Polar metabolites in dry and imbibing lentil (Lens culinaris cv. Anicia) seeds at 25°C and 30°C

Germination sensu stricto runs from water uptake by the dry seed to protrusion of the radicle, and it is when stored reserves start to be mobilised. Whole lentil seeds were soaked in water for 4 hours, then kept on trays at 100% humidity under continuous light at either 25°C or 30°C. They were sampled dry, at an early point when the first seeds were germinating (12 h at 25°C, 8 h at 30°C), and at 24 h, when most seeds had a radicle. Polar extracts were derivatized and analysed by gas chromatography–mass spectrometry.

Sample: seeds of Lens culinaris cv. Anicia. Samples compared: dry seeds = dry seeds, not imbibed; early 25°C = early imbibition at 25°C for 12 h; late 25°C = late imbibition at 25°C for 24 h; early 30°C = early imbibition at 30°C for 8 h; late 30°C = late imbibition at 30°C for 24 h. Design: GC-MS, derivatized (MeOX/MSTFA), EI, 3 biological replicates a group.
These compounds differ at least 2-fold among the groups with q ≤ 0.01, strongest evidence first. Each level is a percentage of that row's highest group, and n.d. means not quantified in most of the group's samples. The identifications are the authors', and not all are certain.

metabolite	dry seeds	early 25°C	late 25°C	early 30°C	late 30°C
Glucose 6-phosphate	<1	65	100	61	73
Fructose 6-phosphate	<1	59	100	53	83
Inositol phosphoglycerol	<1	40	79	65	100
Proline	<1	20	88	26	100
Melibiose	100	23	11	<1	5
Hexonic acid	<1	51	100	99	38
2-Hydroxyglutaric acid	100	<1	<1	<1	<1
Serine	<1	18	100	21	80
Glutamine	<1	27	100	32	69
Threonine	2	26	100	34	91
Isoleucine	3	14	100	17	88
Leucine	3	14	100	17	84
Fructose	3	4	100	4	60
Glutamic acid	4	57	90	64	100
Methionine	7	40	100	45	95
Valine	6	24	100	27	93
Glucose	5	6	100	8	70
Phenylalanine	8	33	98	41	100
Threonic acid lactone	3	16	86	35	100
Tyrosine	7	30	100	37	87
Alanine	13	20	100	28	100
Pinitol	15	40	100	43	74
D-chiro-Inositol	15	41	100	40	64
GABA	14	19	100	28	89
Asparagine	16	44	94	50	100
Mannose	14	16	100	20	78
Aspartic acid	16	99	85	100	73
Galactose	12	22	100	33	99
myo-Inositol	19	47	100	51	80
Ethanolamine	20	67	100	75	71
Sucrose	21	76	100	81	85
Lysine	22	52	100	63	96
Dehydroascorbic acid	5	11	83	14	100
MG 16:0	12	52	98	41	100
Pyruvic acid	14	69	100	84	58
Catechin	100	53	25	40	25
Threonic acid	23	31	75	39	100
Glycerol 3-phosphate	23	70	94	81	100
Glycine	33	40	100	45	88
Itaconic acid	33	87	83	93	100
2-Oxoglutaric acid	26	92	69	87	100
Galactopinitol B	31	87	80	100	99
Homoserine	17	57	95	65	100
Digalactosylglycerol	28	74	68	100	97
Arginine	33	63	95	95	100
Fagopyritol A1	34	84	71	100	88
Arbutin	34	59	95	77	100
Succinic acid	37	69	100	56	65
Nicotinic acid	32	78	84	99	100
Raffinose	33	68	86	76	100
Galactinol	32	81	44	100	56
Galactopinitol A	35	96	58	100	76
Stigmasterol	34	69	84	97	100
Malic acid	93	100	37	84	44
Ciceritol	36	76	77	100	93
gamma-Tocopherol	30	78	100	89	99
Citric acid	43	72	85	94	100
myo-Inositol 1-phosphate	47	94	98	96	100

Free amino acids such as serine, glutamine, proline, leucine and isoleucine, along with glucose and fructose, are low in dry seed and highest at 24 h, consistent with breakdown of storage protein and carbohydrate as germination proceeds. The α-galactoside melibiose and 2-hydroxyglutaric acid go the other way, being highest in dry seed and falling after imbibition. The 24 h samples consist mostly of seeds whose radicle has already emerged, so they partly reflect early seedling growth.